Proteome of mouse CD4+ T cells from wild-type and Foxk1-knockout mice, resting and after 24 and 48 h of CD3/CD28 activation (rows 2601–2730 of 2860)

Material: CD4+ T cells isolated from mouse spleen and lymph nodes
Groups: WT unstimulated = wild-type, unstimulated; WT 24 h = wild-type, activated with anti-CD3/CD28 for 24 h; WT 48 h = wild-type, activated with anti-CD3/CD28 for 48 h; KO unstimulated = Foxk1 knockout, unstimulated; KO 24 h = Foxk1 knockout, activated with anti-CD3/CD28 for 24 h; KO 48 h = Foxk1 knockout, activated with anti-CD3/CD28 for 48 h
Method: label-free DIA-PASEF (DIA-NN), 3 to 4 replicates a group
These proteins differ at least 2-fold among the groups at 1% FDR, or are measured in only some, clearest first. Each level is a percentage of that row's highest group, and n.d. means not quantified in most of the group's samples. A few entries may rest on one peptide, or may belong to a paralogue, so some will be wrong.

Neil1 Endonuclease 8-like 1 — WT unstimulated = 99, WT 24 h = 53, WT 48 h = 43, KO unstimulated = 100, KO 24 h = 67, KO 48 h = 45
Stx12 Syntaxin-12 — WT unstimulated = 77, WT 24 h = 66, WT 48 h = 100, KO unstimulated = 80, KO 24 h = 46, KO 48 h = 80
Dph1 2-(3-amino-3-carboxypropyl)histidine synthase subunit 1 — WT unstimulated = 46, WT 24 h = 100, WT 48 h = 85, KO unstimulated = 60, KO 24 h = 92, KO 48 h = 73
Scarb1 Scavenger receptor class B member 1 — WT unstimulated = 38, WT 24 h = 83, WT 48 h = 100, KO unstimulated = 63, KO 24 h = 64, KO 48 h = 94
Alg8 Dolichyl pyrophosphate Glc1Man9GlcNAc2 alpha-1,3-glucosyltransferase — WT unstimulated = 58, WT 24 h = 54, WT 48 h = 82, KO unstimulated = 48, KO 24 h = 54, KO 48 h = 100
Znf672 Zinc finger protein 672 — WT unstimulated = 100, WT 24 h = 46, WT 48 h = 40, KO unstimulated = 84, KO 24 h = n.d., KO 48 h = n.d.
Uqcr11 Cytochrome b-c1 complex subunit 10 — WT unstimulated = n.d., WT 24 h = 70, WT 48 h = 32, KO unstimulated = 66, KO 24 h = 100, KO 48 h = 53
Nt5dc2 5'-nucleotidase domain-containing 2 — WT unstimulated = 53, WT 24 h = 63, WT 48 h = 98, KO unstimulated = 44, KO 24 h = 54, KO 48 h = 100
Bgn Biglycan — WT unstimulated = 100, WT 24 h = 41, WT 48 h = n.d., KO unstimulated = 79, KO 24 h = 33, KO 48 h = n.d.
Fchsd1 F-BAR and double SH3 domains protein 1 — WT unstimulated = 98, WT 24 h = 76, WT 48 h = 48, KO unstimulated = 100, KO 24 h = 95, KO 48 h = 47
Zfp953 Zinc finger protein 953 — WT unstimulated = 88, WT 24 h = 62, WT 48 h = 36, KO unstimulated = 100, KO 24 h = 66, KO 48 h = 44
Pitpnm2 Membrane-associated phosphatidylinositol transfer protein 2 — WT unstimulated = 91, WT 24 h = 60, WT 48 h = 48, KO unstimulated = 100, KO 24 h = 81, KO 48 h = 55
Lgals8 Galectin-8 — WT unstimulated = 100, WT 24 h = 66, WT 48 h = 43, KO unstimulated = 89, KO 24 h = 58, KO 48 h = 40
Gtpbp2 GTP-binding protein 2 — WT unstimulated = 100, WT 24 h = 67, WT 48 h = 62, KO unstimulated = 87, KO 24 h = 70, KO 48 h = 44
Slf1 SMC5-SMC6 complex localization factor protein 1 — WT unstimulated = 49, WT 24 h = 81, WT 48 h = 94, KO unstimulated = n.d., KO 24 h = 72, KO 48 h = 100
Slco2a1 Solute carrier organic anion transporter family member 2A1 — WT unstimulated = 43, WT 24 h = n.d., WT 48 h = n.d., KO unstimulated = 100, KO 24 h = 58, KO 48 h = n.d.
Dock5 Dedicator of cytokinesis protein 5 — WT unstimulated = 100, WT 24 h = 56, WT 48 h = 46, KO unstimulated = 89, KO 24 h = 78, KO 48 h = 61
Cenpp Centromere protein P — WT unstimulated = 44, WT 24 h = 68, WT 48 h = 82, KO unstimulated = 59, KO 24 h = 64, KO 48 h = 100
Rps21 Small ribosomal subunit protein eS21 — WT unstimulated = 50, WT 24 h = 80, WT 48 h = 97, KO unstimulated = 46, KO 24 h = 64, KO 48 h = 100
Osbpl3 Oxysterol-binding protein-related protein 3 — WT unstimulated = 81, WT 24 h = 49, WT 48 h = 46, KO unstimulated = 100, KO 24 h = 67, KO 48 h = 55
Arhgef11 Rho guanine nucleotide exchange factor (GEF) 11 — WT unstimulated = 97, WT 24 h = 50, WT 48 h = n.d., KO unstimulated = 100, KO 24 h = 51, KO 48 h = n.d.
Phc3 Polyhomeotic-like protein 3 — WT unstimulated = 99, WT 24 h = 60, WT 48 h = 56, KO unstimulated = 100, KO 24 h = 80, KO 48 h = 49
B3galnt2 UDP-GalNAc:beta-1,3-N-acetylgalactosaminyltransferase 2 — WT unstimulated = 43, WT 24 h = 49, WT 48 h = 100, KO unstimulated = n.d., KO 24 h = 35, KO 48 h = 87
Adss1 Adenylosuccinate synthetase isozyme 1 — WT unstimulated = 47, WT 24 h = 33, WT 48 h = n.d., KO unstimulated = 100, KO 24 h = n.d., KO 48 h = n.d.
Smpdl3b Acid sphingomyelinase-like phosphodiesterase 3b — WT unstimulated = n.d., WT 24 h = 42, WT 48 h = 100, KO unstimulated = n.d., KO 24 h = 42, KO 48 h = 63
Coa3 Cytochrome c oxidase assembly factor 3 homolog, mitochondrial — WT unstimulated = 62, WT 24 h = 100, WT 48 h = 50, KO unstimulated = 80, KO 24 h = 93, KO 48 h = 72
Cramp1 Protein cramped-like — WT unstimulated = n.d., WT 24 h = 38, WT 48 h = 65, KO unstimulated = n.d., KO 24 h = n.d., KO 48 h = 100
Sppl2a Signal peptide peptidase-like 2A — WT unstimulated = 42, WT 24 h = 43, WT 48 h = 93, KO unstimulated = n.d., KO 24 h = 36, KO 48 h = 100
Xpa DNA repair protein complementing XP-A cells homolog — WT unstimulated = 94, WT 24 h = 61, WT 48 h = 62, KO unstimulated = 100, KO 24 h = 72, KO 48 h = 44
Fuom Fucose mutarotase — WT unstimulated = 61, WT 24 h = 43, WT 48 h = 40, KO unstimulated = 100, KO 24 h = 61, KO 48 h = 66
Slc25a13 Electrogenic aspartate/glutamate antiporter SLC25A13, mitochondrial — WT unstimulated = 49, WT 24 h = 80, WT 48 h = 100, KO unstimulated = 64, KO 24 h = 78, KO 48 h = 99
Postn Periostin — WT unstimulated = 58, WT 24 h = 73, WT 48 h = 36, KO unstimulated = 100, KO 24 h = 91, KO 48 h = 52
Dus1l tRNA-dihydrouridine(16/17) synthase [NAD(P)(+)]-like — WT unstimulated = 42, WT 24 h = 73, WT 48 h = 100, KO unstimulated = 51, KO 24 h = 47, KO 48 h = 70
Gorasp1 Golgi reassembly-stacking protein 1 — WT unstimulated = 83, WT 24 h = 64, WT 48 h = 100, KO unstimulated = 35, KO 24 h = 38, KO 48 h = 72
Dynll2 Dynein light chain 2, cytoplasmic — WT unstimulated = 100, WT 24 h = 68, WT 48 h = 60, KO unstimulated = 94, KO 24 h = 40, KO 48 h = 59
Arl1 ADP-ribosylation factor-like protein 1 — WT unstimulated = 46, WT 24 h = 95, WT 48 h = 100, KO unstimulated = 56, KO 24 h = 67, KO 48 h = 97
Mon1a Vacuolar fusion protein MON1 homolog A — WT unstimulated = 100, WT 24 h = 60, WT 48 h = n.d., KO unstimulated = 91, KO 24 h = 72, KO 48 h = 46
Tubgcp6 Gamma-tubulin complex component 6 — WT unstimulated = 100, WT 24 h = 58, WT 48 h = 51, KO unstimulated = 90, KO 24 h = 62, KO 48 h = 49
Tmem192 Transmembrane protein 192 — WT unstimulated = 88, WT 24 h = 44, WT 48 h = 54, KO unstimulated = 100, KO 24 h = 57, KO 48 h = 43
Alg12 Dol-P-Man:Man(7)GlcNAc(2)-PP-Dol alpha-1,6-mannosyltransferase — WT unstimulated = 100, WT 24 h = 40, WT 48 h = 43, KO unstimulated = 68, KO 24 h = 63, KO 48 h = 49
Ccdc90b Coiled-coil domain-containing protein 90B, mitochondrial — WT unstimulated = 100, WT 24 h = 59, WT 48 h = n.d., KO unstimulated = 96, KO 24 h = 69, KO 48 h = 44
Otud1 OTU domain-containing protein 1 — WT unstimulated = 60, WT 24 h = 52, WT 48 h = 49, KO unstimulated = 61, KO 24 h = 100, KO 48 h = 55
Ticrr Treslin — WT unstimulated = n.d., WT 24 h = 67, WT 48 h = 39, KO unstimulated = n.d., KO 24 h = 100, KO 48 h = 46
Itgb6 Integrin beta-6 — WT unstimulated = 63, WT 24 h = 49, WT 48 h = 100, KO unstimulated = 77, KO 24 h = 55, KO 48 h = 82
Sco1 Protein SCO1 homolog, mitochondrial — WT unstimulated = 67, WT 24 h = 49, WT 48 h = 100, KO unstimulated = 52, KO 24 h = 35, KO 48 h = 48
Csrp2 Cysteine and glycine-rich protein 2 — WT unstimulated = n.d., WT 24 h = 57, WT 48 h = 100, KO unstimulated = n.d., KO 24 h = 47, KO 48 h = 84
Atp1a2 Sodium/potassium-transporting ATPase subunit alpha-2 — WT unstimulated = 35, WT 24 h = 23, WT 48 h = n.d., KO unstimulated = 100, KO 24 h = 54, KO 48 h = 24
Psd PH and SEC7 domain-containing protein 1 — WT unstimulated = n.d., WT 24 h = 32, WT 48 h = 100, KO unstimulated = n.d., KO 24 h = 33, KO 48 h = 71
Fam219b Protein FAM219B — WT unstimulated = 45, WT 24 h = 67, WT 48 h = 79, KO unstimulated = 60, KO 24 h = 100, KO 48 h = 63
Mrpl12 Large ribosomal subunit protein bL12m — WT unstimulated = 40, WT 24 h = 100, WT 48 h = 83, KO unstimulated = 50, KO 24 h = 62, KO 48 h = 80
Sparc SPARC — WT unstimulated = 71, WT 24 h = 71, WT 48 h = 42, KO unstimulated = 100, KO 24 h = 70, KO 48 h = n.d.
Lpcat4 Lysophospholipid acyltransferase LPCAT4 — WT unstimulated = 82, WT 24 h = 59, WT 48 h = 49, KO unstimulated = 100, KO 24 h = 71, KO 48 h = 57
Crabp2 Cellular retinoic acid-binding protein 2 — WT unstimulated = n.d., WT 24 h = 66, WT 48 h = 100, KO unstimulated = n.d., KO 24 h = 52, KO 48 h = 73
Plscr1 Phospholipid scramblase 1 — WT unstimulated = 47, WT 24 h = 91, WT 48 h = 59, KO unstimulated = 36, KO 24 h = 66, KO 48 h = 100
Rai14 Ankycorbin — WT unstimulated = 100, WT 24 h = 45, WT 48 h = 73, KO unstimulated = 94, KO 24 h = 51, KO 48 h = 63
Tp53 Cellular tumor antigen p53 — WT unstimulated = 39, WT 24 h = 57, WT 48 h = 79, KO unstimulated = n.d., KO 24 h = 69, KO 48 h = 100
Hhatl Protein-cysteine N-palmitoyltransferase HHAT-like protein — WT unstimulated = 44, WT 24 h = 19, WT 48 h = n.d., KO unstimulated = 100, KO 24 h = 66, KO 48 h = 22
Trbj1-4 T cell receptor beta joining 1-4 — WT unstimulated = 100, WT 24 h = 63, WT 48 h = 38, KO unstimulated = 71, KO 24 h = 54, KO 48 h = 41
Rassf7 Ras association domain-containing protein 7 — WT unstimulated = 37, WT 24 h = 77, WT 48 h = 80, KO unstimulated = n.d., KO 24 h = 100, KO 48 h = 60
Eef2k Eukaryotic elongation factor 2 kinase — WT unstimulated = 100, WT 24 h = 55, WT 48 h = 47, KO unstimulated = 98, KO 24 h = 53, KO 48 h = 49
Slc40a1 Ferroportin — WT unstimulated = 38, WT 24 h = n.d., WT 48 h = n.d., KO unstimulated = 100, KO 24 h = n.d., KO 48 h = n.d.
Aurka Aurora kinase A — WT unstimulated = n.d., WT 24 h = 47, WT 48 h = 100, KO unstimulated = n.d., KO 24 h = 60, KO 48 h = 77
Golt1b Vesicle transport protein GOT1B — WT unstimulated = 38, WT 24 h = 46, WT 48 h = 69, KO unstimulated = 48, KO 24 h = 68, KO 48 h = 100
Oca2 P protein — WT unstimulated = 87, WT 24 h = 75, WT 48 h = 42, KO unstimulated = 100, KO 24 h = 77, KO 48 h = 50
Cep72 Centrosomal protein of 72 kDa — WT unstimulated = n.d., WT 24 h = 55, WT 48 h = 100, KO unstimulated = n.d., KO 24 h = 47, KO 48 h = 91
Pdcd5 Programmed cell death protein 5 — WT unstimulated = 48, WT 24 h = 100, WT 48 h = 82, KO unstimulated = 90, KO 24 h = 81, KO 48 h = 81
Spg11 Spatacsin — WT unstimulated = 88, WT 24 h = 61, WT 48 h = 47, KO unstimulated = 100, KO 24 h = 67, KO 48 h = 45
Tubb2a Tubulin beta-2A chain — WT unstimulated = 44, WT 24 h = 75, WT 48 h = 44, KO unstimulated = 100, KO 24 h = 90, KO 48 h = 62
Shfl Shiftless antiviral inhibitor of ribosomal frameshifting protein homolog — WT unstimulated = 79, WT 24 h = 82, WT 48 h = 46, KO unstimulated = 84, KO 24 h = 100, KO 48 h = 78
Tex2 Testis-expressed protein 2 — WT unstimulated = 47, WT 24 h = 70, WT 48 h = 81, KO unstimulated = 59, KO 24 h = 67, KO 48 h = 100
Cmip C-Maf-inducing protein — WT unstimulated = 55, WT 24 h = 80, WT 48 h = 85, KO unstimulated = 37, KO 24 h = 100, KO 48 h = 95
Dsp Desmoplakin — WT unstimulated = 100, WT 24 h = 54, WT 48 h = 57, KO unstimulated = 62, KO 24 h = 67, KO 48 h = 40
Kat6b Histone acetyltransferase KAT6B — WT unstimulated = 100, WT 24 h = 38, WT 48 h = n.d., KO unstimulated = n.d., KO 24 h = 61, KO 48 h = 44
Bnip3l BCL2/adenovirus E1B 19 kDa protein-interacting protein 3-like — WT unstimulated = 43, WT 24 h = 39, WT 48 h = 41, KO unstimulated = 50, KO 24 h = 100, KO 48 h = 46
Nat9 Alpha/beta-tubulin-N-acetyltransferase 9 — WT unstimulated = 55, WT 24 h = 70, WT 48 h = 100, KO unstimulated = 49, KO 24 h = 82, KO 48 h = 80
Tspan14 Tetraspanin-14 — WT unstimulated = 100, WT 24 h = 80, WT 48 h = 47, KO unstimulated = 89, KO 24 h = 63, KO 48 h = 66
Myo6 Unconventional myosin-VI — WT unstimulated = 90, WT 24 h = 47, WT 48 h = 47, KO unstimulated = 100, KO 24 h = n.d., KO 48 h = n.d.
Trim27 Zinc finger protein RFP — WT unstimulated = 48, WT 24 h = 74, WT 48 h = 100, KO unstimulated = 50, KO 24 h = 64, KO 48 h = 82
Cry1 Cryptochrome-1 — WT unstimulated = 46, WT 24 h = 79, WT 48 h = 100, KO unstimulated = 45, KO 24 h = 70, KO 48 h = 90
Kdm4c Lysine-specific demethylase 4C — WT unstimulated = 75, WT 24 h = 72, WT 48 h = 100, KO unstimulated = 44, KO 24 h = 62, KO 48 h = 80
3110009E18Rik RIKEN cDNA 3110009E18 gene — WT unstimulated = 100, WT 24 h = 53, WT 48 h = 56, KO unstimulated = 71, KO 24 h = 77, KO 48 h = 37
Prorsd1 Prolyl-tRNA synthetase associated domain-containing protein 1 — WT unstimulated = 82, WT 24 h = 75, WT 48 h = 43, KO unstimulated = 100, KO 24 h = 68, KO 48 h = 50
B4gat1 Beta-1,4-glucuronyltransferase 1 — WT unstimulated = 61, WT 24 h = 84, WT 48 h = 82, KO unstimulated = 43, KO 24 h = 100, KO 48 h = 76
Nudt18 8-oxo-dGDP phosphatase NUDT18 — WT unstimulated = 80, WT 24 h = 56, WT 48 h = n.d., KO unstimulated = 100, KO 24 h = 73, KO 48 h = 35
Mastl Serine/threonine-protein kinase greatwall — WT unstimulated = n.d., WT 24 h = 38, WT 48 h = 100, KO unstimulated = n.d., KO 24 h = 72, KO 48 h = 82
Polr3h DNA-directed RNA polymerase III subunit RPC8 — WT unstimulated = n.d., WT 24 h = 81, WT 48 h = 83, KO unstimulated = 45, KO 24 h = 94, KO 48 h = 100
Tmem230 Transmembrane protein 230 — WT unstimulated = 100, WT 24 h = 65, WT 48 h = 39, KO unstimulated = 76, KO 24 h = 76, KO 48 h = 54
Rpp14 Ribonuclease P protein subunit p14 — WT unstimulated = 91, WT 24 h = 49, WT 48 h = 46, KO unstimulated = 100, KO 24 h = 43, KO 48 h = 41
Crtc2 CREB-regulated transcription coactivator 2 — WT unstimulated = 49, WT 24 h = 60, WT 48 h = 93, KO unstimulated = 48, KO 24 h = 59, KO 48 h = 100
Rnf115 E3 ubiquitin-protein ligase RNF115 — WT unstimulated = 67, WT 24 h = 100, WT 48 h = 80, KO unstimulated = n.d., KO 24 h = 47, KO 48 h = 69
Haus2 HAUS augmin-like complex subunit 2 — WT unstimulated = 35, WT 24 h = 55, WT 48 h = 81, KO unstimulated = 38, KO 24 h = 87, KO 48 h = 100
Znf524 Zinc finger protein 524 — WT unstimulated = 100, WT 24 h = 58, WT 48 h = n.d., KO unstimulated = 80, KO 24 h = 50, KO 48 h = n.d.
Gda Guanine deaminase — WT unstimulated = 42, WT 24 h = n.d., WT 48 h = n.d., KO unstimulated = 100, KO 24 h = 40, KO 48 h = n.d.
Wasl Actin nucleation-promoting factor WASL — WT unstimulated = 85, WT 24 h = 100, WT 48 h = 59, KO unstimulated = 92, KO 24 h = 73, KO 48 h = 39
Mea1 Male-enhanced antigen 1 — WT unstimulated = 78, WT 24 h = 100, WT 48 h = 42, KO unstimulated = 44, KO 24 h = 99, KO 48 h = 57
Gpt2 Alanine aminotransferase 2 — WT unstimulated = n.d., WT 24 h = n.d., WT 48 h = 100, KO unstimulated = n.d., KO 24 h = 43, KO 48 h = 41
Rusf1 RUS family member 1 — WT unstimulated = 66, WT 24 h = 46, WT 48 h = 35, KO unstimulated = 100, KO 24 h = 58, KO 48 h = 37
Ilrun Protein ILRUN — WT unstimulated = 36, WT 24 h = 59, WT 48 h = 77, KO unstimulated = 40, KO 24 h = 70, KO 48 h = 100
Prkab1 5'-AMP-activated protein kinase subunit beta-1 — WT unstimulated = 84, WT 24 h = 100, WT 48 h = 46, KO unstimulated = 65, KO 24 h = 97, KO 48 h = 59
Bin3 Bridging integrator 3 — WT unstimulated = 100, WT 24 h = 98, WT 48 h = 55, KO unstimulated = 94, KO 24 h = 81, KO 48 h = 45
Ifrd2 Interferon-related developmental regulator 2 — WT unstimulated = 43, WT 24 h = 86, WT 48 h = 100, KO unstimulated = 66, KO 24 h = 63, KO 48 h = 77
Pde2a cGMP-dependent 3',5'-cyclic phosphodiesterase — WT unstimulated = 100, WT 24 h = 48, WT 48 h = n.d., KO unstimulated = 86, KO 24 h = 50, KO 48 h = n.d.
Atg12 Ubiquitin-like protein ATG12 — WT unstimulated = 100, WT 24 h = n.d., WT 48 h = n.d., KO unstimulated = n.d., KO 24 h = n.d., KO 48 h = 45
Myl6 Myosin light polypeptide 6 — WT unstimulated = 66, WT 24 h = 72, WT 48 h = 44, KO unstimulated = 100, KO 24 h = 65, KO 48 h = 46
Bhlhe40 Class E basic helix-loop-helix protein 40 — WT unstimulated = n.d., WT 24 h = 65, WT 48 h = 100, KO unstimulated = n.d., KO 24 h = 47, KO 48 h = 95
Mcur1 Mitochondrial calcium uniporter regulator 1 — WT unstimulated = 82, WT 24 h = 70, WT 48 h = 62, KO unstimulated = 100, KO 24 h = 69, KO 48 h = 50
Q5XFZ0 UPF0711 protein C18orf21 homolog — WT unstimulated = 55, WT 24 h = 77, WT 48 h = 100, KO unstimulated = 50, KO 24 h = 70, KO 48 h = 90
Stk11ip Serine/threonine-protein kinase 11-interacting protein — WT unstimulated = n.d., WT 24 h = 60, WT 48 h = 38, KO unstimulated = 100, KO 24 h = 78, KO 48 h = 40
Abracl Costars family protein ABRACL — WT unstimulated = 54, WT 24 h = 51, WT 48 h = 82, KO unstimulated = 46, KO 24 h = 44, KO 48 h = 100
Rubcn Run domain Beclin-1-interacting and cysteine-rich domain-containing protein — WT unstimulated = 100, WT 24 h = n.d., WT 48 h = 55, KO unstimulated = n.d., KO 24 h = n.d., KO 48 h = 36
Hdac4 Histone deacetylase 4 — WT unstimulated = 100, WT 24 h = 69, WT 48 h = 58, KO unstimulated = 88, KO 24 h = 77, KO 48 h = 50
Hrc Histidine-rich calcium-binding protein — WT unstimulated = 35, WT 24 h = 25, WT 48 h = n.d., KO unstimulated = 100, KO 24 h = 43, KO 48 h = 22
Bid BH3-interacting domain death agonist — WT unstimulated = 38, WT 24 h = 83, WT 48 h = 100, KO unstimulated = 68, KO 24 h = 78, KO 48 h = 89
Atp5f1e ATP synthase F(1) complex subunit epsilon, mitochondrial — WT unstimulated = 86, WT 24 h = 100, WT 48 h = 39, KO unstimulated = 80, KO 24 h = 84, KO 48 h = 67
Zfp384 Zinc finger protein 384 — WT unstimulated = 99, WT 24 h = 50, WT 48 h = 63, KO unstimulated = 100, KO 24 h = 42, KO 48 h = 45
Ndufs4 NADH dehydrogenase [ubiquinone] iron-sulfur protein 4, mitochondrial — WT unstimulated = 100, WT 24 h = 66, WT 48 h = 64, KO unstimulated = 94, KO 24 h = 75, KO 48 h = 47
Rdh14 Retinol dehydrogenase 14 — WT unstimulated = 71, WT 24 h = 56, WT 48 h = 44, KO unstimulated = 100, KO 24 h = 62, KO 48 h = 42
Coq10a Coenzyme Q10A — WT unstimulated = 56, WT 24 h = n.d., WT 48 h = n.d., KO unstimulated = 100, KO 24 h = 43, KO 48 h = n.d.
Thy1 Thy-1 membrane glycoprotein — WT unstimulated = 100, WT 24 h = 43, WT 48 h = 64, KO unstimulated = 99, KO 24 h = 46, KO 48 h = 37
Ten1 CST complex subunit TEN1 — WT unstimulated = 75, WT 24 h = 76, WT 48 h = 41, KO unstimulated = 100, KO 24 h = 58, KO 48 h = 69
Znf260 Zinc finger protein 260 — WT unstimulated = 92, WT 24 h = 41, WT 48 h = 39, KO unstimulated = 100, KO 24 h = 48, KO 48 h = 54
Klc2 Kinesin light chain 2 — WT unstimulated = 100, WT 24 h = 86, WT 48 h = 47, KO unstimulated = 84, KO 24 h = 74, KO 48 h = 56
Znf146 Zinc finger protein OZF — WT unstimulated = 100, WT 24 h = 64, WT 48 h = 49, KO unstimulated = 85, KO 24 h = 59, KO 48 h = 62
B2m Beta-2-microglobulin — WT unstimulated = 94, WT 24 h = 62, WT 48 h = 36, KO unstimulated = 100, KO 24 h = 56, KO 48 h = 50
Slamf7 SLAM family member 7 — WT unstimulated = n.d., WT 24 h = 53, WT 48 h = 100, KO unstimulated = n.d., KO 24 h = 45, KO 48 h = 71
Larp1b La ribonucleoprotein domain family, member 1B — WT unstimulated = n.d., WT 24 h = 46, WT 48 h = 100, KO unstimulated = n.d., KO 24 h = 42, KO 48 h = 48
Azi2 5-azacytidine-induced protein 2 — WT unstimulated = 100, WT 24 h = 38, WT 48 h = 48, KO unstimulated = 79, KO 24 h = n.d., KO 48 h = n.d.
Cbx3 Chromobox protein homolog 3 — WT unstimulated = 100, WT 24 h = 58, WT 48 h = 44, KO unstimulated = 83, KO 24 h = 53, KO 48 h = 48
Atg2b Autophagy-related protein 2 homolog B — WT unstimulated = 46, WT 24 h = 54, WT 48 h = 100, KO unstimulated = 52, KO 24 h = 63, KO 48 h = 73
Ppp6r2 Serine/threonine-protein phosphatase 6 regulatory subunit 2 — WT unstimulated = 100, WT 24 h = 59, WT 48 h = 47, KO unstimulated = 97, KO 24 h = 81, KO 48 h = 51